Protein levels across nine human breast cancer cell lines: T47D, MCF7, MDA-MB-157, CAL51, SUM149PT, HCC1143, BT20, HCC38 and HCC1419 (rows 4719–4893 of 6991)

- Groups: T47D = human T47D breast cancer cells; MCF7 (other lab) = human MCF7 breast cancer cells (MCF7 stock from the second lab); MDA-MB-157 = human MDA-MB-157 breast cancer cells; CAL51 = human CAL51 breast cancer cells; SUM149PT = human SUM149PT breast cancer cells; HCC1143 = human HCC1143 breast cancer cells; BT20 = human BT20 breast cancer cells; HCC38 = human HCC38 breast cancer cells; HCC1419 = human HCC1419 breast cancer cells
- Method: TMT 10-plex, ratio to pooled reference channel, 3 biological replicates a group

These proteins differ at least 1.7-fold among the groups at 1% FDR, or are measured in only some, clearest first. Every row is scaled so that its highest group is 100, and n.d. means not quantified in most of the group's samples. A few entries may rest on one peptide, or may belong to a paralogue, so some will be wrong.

gene name,protein id,description,T47D,MCF7 (other lab),MDA-MB-157,CAL51,SUM149PT,HCC1143,BT20,HCC38,HCC1419
PSME2,Q9UL46,Proteasome activator complex subunit 2,52,100,87,63,81,67,87,75,70
CERCAM,Q5T4B2,Inactive glycosyltransferase 25 family member 3,61,76,100,55,52,61,71,71,47
SENP3,Q9H4L4,Sentrin-specific protease 3,61,68,93,87,100,91,96,60,54
HOXC10,Q9NYD6,Homeobox protein Hox-C10,100,33,55,36,62,53,55,58,80
PI4KA,P42356,Phosphatidylinositol 4-kinase alpha,65,70,100,73,52,90,74,62,88
LARS2,Q15031,"Leucine--tRNA ligase, mitochondrial",100,58,55,68,52,53,66,50,78
FH,P07954,"Fumarate hydratase, mitochondrial",77,53,100,72,88,69,95,92,75
TIMM44,O43615,Mitochondrial import inner membrane translocase subunit TIM44,61,53,91,67,78,67,64,60,100
SLMAP,Q14BN4,Sarcolemmal membrane-associated protein,68,62,52,68,75,81,83,62,100
HNRNPAB,Q99729,Heterogeneous nuclear ribonucleoprotein A/B,60,94,100,68,81,94,75,67,54
PTPRS,Q13332,Receptor-type tyrosine-protein phosphatase S,68,76,100,58,48,65,55,89,64
OCIAD2,Q56VL3,OCIA domain-containing protein 2,51,92,64,50,100,89,69,82,77
SEC63,Q9UGP8,Translocation protein SEC63 homolog,61,66,71,58,68,55,100,67,52
GAS2L3,Q86XJ1,GAS2-like protein 3,67,69,71,76,97,82,94,100,49
SEMA3B,ENSG00000262015,"sema domain, immunoglobulin domain (Ig), short basic domain, secreted, (semaphorin) 3B",33,100,50,85,88,50,47,40,37
NOSIP,Q9Y314,Nitric oxide synthase-interacting protein,74,97,52,73,64,92,84,100,80
TENT4B,Q8NDF8,Terminal nucleotidyltransferase 4B,51,66,49,100,66,73,76,75,57
PPIB,P23284,Peptidyl-prolyl cis-trans isomerase B,78,84,100,83,66,81,86,75,51
ARHGEF39,Q8N4T4,Rho guanine nucleotide exchange factor 39,59,45,41,100,49,67,58,55,39
MTPAP,Q9NVV4,"Poly(A) RNA polymerase, mitochondrial",59,81,54,78,79,100,90,99,70
DNAJC19,Q96DA6,Mitochondrial import inner membrane translocase subunit TIM14,100,64,54,56,82,53,59,62,83
POFUT2,Q9Y2G5,GDP-fucose protein O-fucosyltransferase 2,58,53,67,71,49,71,100,60,80
KIAA1143,Q96AT1,Uncharacterized protein KIAA1143,100,72,52,95,71,77,87,65,69
CASKIN1,Q8WXD9,Caskin-1,61,100,64,92,36,41,21,26,80
PARP1,P09874,Poly [ADP-ribose] polymerase 1,73,54,76,70,88,72,60,100,53
SENP5,Q96HI0,Sentrin-specific protease 5,100,61,81,71,65,72,48,65,49
FZD3,Q9NPG1,Frizzled-3,79,56,25,52,76,100,44,59,83
CAP1,Q01518,Adenylyl cyclase-associated protein 1,59,55,78,59,100,95,83,99,79
DESI2,Q9BSY9,Deubiquitinase DESI2,60,46,93,95,75,58,89,100,57
PARN,O95453,Poly(A)-specific ribonuclease PARN,100,79,66,70,66,51,67,76,59
IRAK2,O43187,Interleukin-1 receptor-associated kinase-like 2,31,31,100,35,55,85,41,72,65
TRIT1,Q9H3H1,tRNA dimethylallyltransferase,60,60,63,62,76,55,59,100,45
LDB1,Q86U70,LIM domain-binding protein 1,83,87,95,100,47,49,49,45,63
HMGB2,P26583,High mobility group protein B2,62,87,64,65,100,59,54,82,57
ECT2,Q9H8V3,Protein ECT2,94,63,60,81,100,71,81,73,53
PHC2,Q8IXK0,Polyhomeotic-like protein 2,50,60,100,69,82,67,69,80,68
EIF4G2,P78344,Eukaryotic translation initiation factor 4 gamma 2,52,51,62,68,61,64,100,66,58
EIF2AK4,Q9P2K8,eIF-2-alpha kinase GCN2,85,48,99,88,97,100,83,63,53
CHMP7,Q8WUX9,Charged multivesicular body protein 7,80,69,76,91,77,61,52,65,100
ALG13,Q9NP73,UDP-N-acetylglucosamine transferase subunit ALG13,74,100,72,67,52,46,76,64,73
CDIPT,O14735,CDP-diacylglycerol--inositol 3-phosphatidyltransferase,53,84,56,42,46,58,51,49,100
ACOX2,Q99424,Peroxisomal acyl-coenzyme A oxidase 2,43,24,33,100,21,40,20,25,56
COX4I1,P13073,"Cytochrome c oxidase subunit 4 isoform 1, mitochondrial",92,100,53,71,94,62,70,67,82
FAM117B,Q6P1L5,Protein FAM117B,35,81,97,74,64,67,100,46,46
ATP2C1,P98194,Calcium-transporting ATPase type 2C member 1,69,54,66,55,85,84,87,100,87
SEZ6L2,Q6UXD5,Seizure 6-like protein 2,71,75,100,49,55,75,60,58,69
ARID5B,Q14865,AT-rich interactive domain-containing protein 5B,69,74,53,100,42,85,49,58,44
DDX52,ENSG00000141141,DEAD (Asp-Glu-Ala-Asp) box polypeptide 52,72,61,64,100,74,62,63,75,52
BMP1,P13497,Bone morphogenetic protein 1,32,38,100,41,74,55,57,39,45
TDG,Q13569,G/T mismatch-specific thymine DNA glycosylase,86,100,68,72,61,52,81,58,79
GRN,P28799,Progranulin,94,81,72,54,80,100,50,64,50
APPL2,Q8NEU8,DCC-interacting protein 13-beta,64,77,72,71,53,57,71,53,100
GALNT1,Q10472,Polypeptide N-acetylgalactosaminyltransferase 1,100,63,79,89,54,73,53,71,98
CLPP,Q16740,"ATP-dependent Clp protease proteolytic subunit, mitochondrial",65,52,100,71,77,58,66,52,92
SEPHS2,Q99611,"Selenide, water dikinase 2",70,100,61,45,49,60,48,65,88
ANTXR2,P58335,Anthrax toxin receptor 2,37,30,100,53,81,91,43,73,51
CTDSP2,O14595,Carboxy-terminal domain RNA polymerase II polypeptide A small phosphatase 2,100,85,54,73,57,86,40,53,69
FILIP1L,Q4L180,Filamin A-interacting protein 1-like,32,100,68,64,36,40,43,33,36
PSMG1,O95456,Proteasome assembly chaperone 1,85,85,99,87,100,67,92,79,46
DDHD1,Q8NEL9,Phospholipase DDHD1,40,80,56,64,72,48,46,100,49
TWNK,Q96RR1,Twinkle mtDNA helicase,100,65,61,78,73,67,63,65,43
INPP5K,Q9BT40,Inositol polyphosphate 5-phosphatase K,62,59,72,58,87,100,72,51,61
CCDC90B,Q9GZT6,"Coiled-coil domain-containing protein 90B, mitochondrial",100,76,65,64,61,54,58,72,52
MANEAL,Q5VSG8,"Glycoprotein endo-alpha-1,2-mannosidase-like protein",61,87,54,47,58,47,100,48,86
HMGCS1,Q01581,"Hydroxymethylglutaryl-CoA synthase, cytoplasmic",62,67,52,62,92,87,66,100,53
CHRNA5,P30532,Neuronal acetylcholine receptor subunit alpha-5,61,76,54,70,74,44,75,100,39
TRPT1,Q86TN4,tRNA 2'-phosphotransferase 1,99,73,49,75,81,56,61,61,100
ANKS1A,Q92625,Ankyrin repeat and SAM domain-containing protein 1A,66,72,63,65,75,61,87,52,100
ARL2BP,Q9Y2Y0,ADP-ribosylation factor-like protein 2-binding protein,51,51,85,100,55,62,62,90,44
LHFPL2,Q6ZUX7,LHFPL tetraspan subfamily member 2 protein,38,52,100,71,46,63,46,76,80
AHCYL1,O43865,S-adenosylhomocysteine hydrolase-like protein 1,67,54,69,78,57,58,88,100,81
C1GALT1,Q9NS00,Glycoprotein-N-acetylgalactosamine 3-beta-galactosyltransferase 1,49,54,65,69,71,50,100,62,91
GIPC3,Q8TF64,PDZ domain-containing protein GIPC3,37,39,72,53,44,100,58,48,33
POLR3D,P05423,DNA-directed RNA polymerase III subunit RPC4,84,78,61,77,72,52,69,100,88
TOMM70,O94826,Mitochondrial import receptor subunit TOM70,100,64,71,54,71,61,71,58,96
ADGRG1,Q9Y653,Adhesion G-protein coupled receptor G1,67,65,65,39,94,82,73,100,87
NUAK1,O60285,NUAK family SNF1-like kinase 1,31,32,59,100,43,68,54,38,36
TMEM263,Q8WUH6,Transmembrane protein 263,48,42,82,52,37,42,54,36,100
MARK2,Q7KZI7,Serine/threonine-protein kinase MARK2,63,61,53,51,60,50,56,53,100
GIT2,Q14161,ARF GTPase-activating protein GIT2,92,53,100,66,61,81,67,74,82
ADRM1,Q16186,Proteasomal ubiquitin receptor ADRM1,63,83,68,61,73,51,75,70,100
NT5DC3,Q86UY8,5'-nucleotidase domain-containing protein 3,45,65,68,58,51,100,81,86,59
ARAP1,Q96P48,"Arf-GAP with Rho-GAP domain, ANK repeat and PH domain-containing protein 1",70,100,89,88,90,67,57,74,54
PAOX,Q6QHF9,Peroxisomal N(1)-acetyl-spermine/spermidine oxidase,74,68,86,42,46,73,31,85,100
GLO1,Q04760,Lactoylglutathione lyase,92,71,75,54,82,85,70,54,100
CLTB,P09497,Clathrin light chain B,68,78,75,52,81,77,100,61,71
IGSF8,Q969P0,Immunoglobulin superfamily member 8,65,41,100,52,92,68,64,74,93
NIT2,Q9NQR4,Omega-amidase NIT2,86,76,58,65,100,83,74,54,93
DDX50,Q9BQ39,ATP-dependent RNA helicase DDX50,100,64,72,93,61,65,54,87,50
PPCDC,Q96CD2,Phosphopantothenoylcysteine decarboxylase,91,83,47,53,46,56,43,72,100
PLSCR4,Q9NRQ2,Phospholipid scramblase 4,34,35,52,36,99,100,51,61,47
UCHL3,P15374,Ubiquitin carboxyl-terminal hydrolase isozyme L3,74,59,54,67,100,75,94,63,88
ANGEL2,Q5VTE6,Protein angel homolog 2,60,44,79,70,55,100,65,72,61
YAE1,Q9NRH1,Protein YAE1 homolog,100,56,87,73,52,66,54,53,64
NDUFV1,P49821,"NADH dehydrogenase [ubiquinone] flavoprotein 1, mitochondrial",67,78,70,75,74,63,51,66,100
C15orf40,Q8WUR7,UPF0235 protein C15orf40,89,100,61,75,54,46,76,68,56
CDC27,P30260,Cell division cycle protein 27 homolog,79,76,68,100,87,90,84,85,52
DIS3,Q9Y2L1,Exosome complex exonuclease RRP44,80,62,55,100,98,84,87,56,76
ZBTB38,Q8NAP3,Zinc finger and BTB domain-containing protein 38,78,61,95,49,100,92,61,70,50
FRG1,ENSG00000260380,FSHD region gene 1,54,44,58,53,100,58,54,51,49
DAGLB,Q8NCG7,Diacylglycerol lipase-beta,78,74,100,47,59,47,55,46,63
ZNF267,Q14586,Zinc finger protein 267,41,100,35,53,51,54,53,67,61
AP3D1,O14617,AP-3 complex subunit delta-1,72,63,59,71,51,62,70,65,100
RUFY3,Q7L099,Protein RUFY3,53,50,93,74,59,68,48,66,100
ZNF239,Q16600,Zinc finger protein 239,100,52,53,77,39,62,59,90,38
ABHD10,Q9NUJ1,"Palmitoyl-protein thioesterase ABHD10, mitochondrial",63,49,55,52,60,61,96,52,100
LPGAT1,Q92604,Acyl-CoA:lysophosphatidylglycerol acyltransferase 1,52,46,100,85,65,80,63,70,55
VPRBP,ENSG00000260623,Vpr (HIV-1) binding protein,82,100,52,87,99,72,73,77,85
AMPD3,Q01432,AMP deaminase 3,37,51,41,52,95,77,100,76,92
GFM1,Q96RP9,"Elongation factor G, mitochondrial",100,62,54,54,63,57,63,85,62
PPOX,P50336,Protoporphyrinogen oxidase,100,47,52,49,63,50,59,54,78
SMCR8,Q8TEV9,Guanine nucleotide exchange protein SMCR8,100,73,56,63,63,72,87,44,87
RNF166,Q96A37,E3 ubiquitin-protein ligase RNF166,47,51,48,64,100,45,76,64,39
ACOT7,O00154,Cytosolic acyl coenzyme A thioester hydrolase,52,66,77,62,76,100,61,89,68
LRRC8C,Q8TDW0,Volume-regulated anion channel subunit LRRC8C,42,40,44,85,100,90,64,79,73
GLMN,Q92990,Glomulin,65,51,91,92,100,77,74,86,62
ARF4,P18085,ADP-ribosylation factor 4,63,49,56,57,60,58,75,55,100
OGDH,Q02218,2-oxoglutarate dehydrogenase complex component E1,76,80,100,54,62,78,63,54,88
GALNT12,Q8IXK2,Polypeptide N-acetylgalactosaminyltransferase 12,41,70,57,50,100,54,58,49,29
ZFYVE9,O95405,Zinc finger FYVE domain-containing protein 9,69,50,67,82,59,61,63,50,100
COX5B,P10606,"Cytochrome c oxidase subunit 5B, mitochondrial",100,94,57,71,67,66,57,56,98
RUNX1,Q01196,Runt-related transcription factor 1,67,43,48,45,88,100,74,75,51
NGLY1,Q96IV0,Peptide-N(4)-(N-acetyl-beta-glucosaminyl)asparagine amidase,51,48,57,63,58,79,71,65,100
CSK,P41240,Tyrosine-protein kinase CSK,87,100,70,63,61,53,73,75,60
NFU1,Q9UMS0,"NFU1 iron-sulfur cluster scaffold homolog, mitochondrial",60,76,100,76,91,61,53,70,78
NSUN5,ENSG00000262589,"NOP2/Sun domain family, member 5",96,100,69,78,88,75,80,91,52
TERF2,Q15554,Telomeric repeat-binding factor 2,84,66,61,54,81,60,79,100,55
PLXNB1,O43157,Plexin-B1,92,65,57,99,51,65,74,66,100
WAPL,Q7Z5K2,Wings apart-like protein homolog,100,72,68,85,72,65,52,74,63
CWC25,ENSG00000108296,CWC25 spliceosome-associated protein homolog (S. cerevisiae),77,56,77,100,85,64,69,92,51
CTNNBIP1,Q9NSA3,Beta-catenin-interacting protein 1,99,100,98,64,69,85,43,67,78
COA6,Q5JTJ3,Cytochrome c oxidase assembly factor 6 homolog,93,62,100,63,94,66,71,48,79
PIK3CA,P42336,"Phosphatidylinositol 4,5-bisphosphate 3-kinase catalytic subunit alpha isoform",100,68,79,51,66,69,77,70,64
KDELR3,O43731,ER lumen protein-retaining receptor 3,30,52,81,41,58,100,67,46,75
TRAPPC5,Q8IUR0,Trafficking protein particle complex subunit 5,56,59,100,66,63,61,52,52,70
UNK,Q9C0B0,RING finger protein unkempt homolog,74,67,100,56,52,63,53,55,83
ZNF845,Q96IR2,Zinc finger protein 845,48,100,24,61,37,43,64,47,54
LRP10,Q7Z4F1,Low-density lipoprotein receptor-related protein 10,48,89,61,100,82,67,57,39,66
PUS7L,Q9H0K6,Pseudouridylate synthase PUS7L,100,62,52,87,75,57,55,62,48
METTL2B,Q6P1Q9,tRNA N(3)-cytidine methyltransferase METTL2B,100,95,60,64,43,40,34,57,37
BNIP2,Q12982,BCL2/adenovirus E1B 19 kDa protein-interacting protein 2,61,58,59,59,53,100,78,62,41
PDE4DIP,Q5VU43,Myomegalin,62,100,53,55,56,56,56,68,92
MEGF8,Q7Z7M0,Multiple epidermal growth factor-like domains protein 8,59,49,57,62,44,100,70,57,57
NDUFB9,Q9Y6M9,NADH dehydrogenase [ubiquinone] 1 beta subcomplex subunit 9,68,79,65,76,68,67,49,58,100
BACE1,P56817,Beta-secretase 1,67,56,100,41,44,49,31,44,40
DGKE,P52429,Diacylglycerol kinase epsilon,62,100,79,52,62,66,50,83,72
VEZF1,Q14119,Vascular endothelial zinc finger 1,75,100,59,85,58,81,43,55,64
RWDD2B,P57060,RWD domain-containing protein 2B,100,62,83,55,63,46,47,59,45
FANCG,O15287,Fanconi anemia group G protein,67,100,45,92,91,89,69,71,40
DHX38,Q92620,Pre-mRNA-splicing factor ATP-dependent RNA helicase PRP16,56,66,54,58,81,56,100,69,56
RALGPS2,Q86X27,Ras-specific guanine nucleotide-releasing factor RalGPS2,76,51,68,55,72,71,55,64,100
VCPIP1,Q96JH7,Deubiquitinating protein VCPIP1,100,65,89,54,65,91,69,83,78
SYCE1,Q8N0S2,Synaptonemal complex central element protein 1,21,18,20,20,21,23,100,21,27
TXNRD2,Q9NNW7,"Thioredoxin reductase 2, mitochondrial",100,63,67,62,57,65,54,81,88
TBC1D25,ENSG00000269499,"TBC1 domain family, member 25",61,41,100,47,65,39,59,39,58
APEX1,P27695,DNA repair nuclease/redox regulator APEX1,50,100,76,89,76,87,83,70,70
STYK1,Q6J9G0,Tyrosine-protein kinase STYK1,33,38,28,38,67,50,100,73,71
PABPC4,Q13310,Polyadenylate-binding protein 4,82,54,99,100,84,81,76,84,60
DYNC1H1,Q14204,Cytoplasmic dynein 1 heavy chain 1,69,67,100,53,70,90,94,86,75
MTNAP1,Q9BSJ5,Mitochondrial nucleoid-associated protein 1,97,86,100,85,49,93,72,88,85
LRRFIP1,Q32MZ4,Leucine-rich repeat flightless-interacting protein 1,54,61,66,87,56,64,73,64,100
AARS1,P49588,"Alanine--tRNA ligase, cytoplasmic",100,99,57,55,75,66,97,80,81
TMEM39B,Q9GZU3,Transmembrane protein 39B,49,46,100,53,58,46,56,53,37
MDC1,Q14676,Mediator of DNA damage checkpoint protein 1,70,54,59,100,70,88,57,70,55
DDX59,Q5T1V6,Probable ATP-dependent RNA helicase DDX59,81,80,72,80,83,55,100,55,54
CEP152,O94986,Centrosomal protein of 152 kDa,73,66,75,64,88,70,100,74,52
PTMS,P20962,Parathymosin,53,72,70,75,94,100,74,97,67
MRPS27,Q92552,Small ribosomal subunit protein mS27,100,68,68,76,52,58,61,61,70
MRE11,P49959,Double-strand break repair protein MRE11,100,61,53,66,70,64,78,82,58
ATG3,Q9NT62,Ubiquitin-like-conjugating enzyme ATG3,78,60,65,60,66,60,100,53,62
ARHGEF10,O15013,Rho guanine nucleotide exchange factor 10,55,52,61,100,64,71,59,64,52
SBNO1,A3KN83,Protein strawberry notch homolog 1,71,79,56,100,69,62,54,84,58
CLUAP1,Q96AJ1,Clusterin-associated protein 1,100,63,75,99,54,64,52,87,57
SDHB,P21912,"Succinate dehydrogenase [ubiquinone] iron-sulfur subunit, mitochondrial",55,62,82,71,100,53,61,68,63
RRP12,Q5JTH9,RRP12-like protein,100,68,62,89,56,59,53,64,53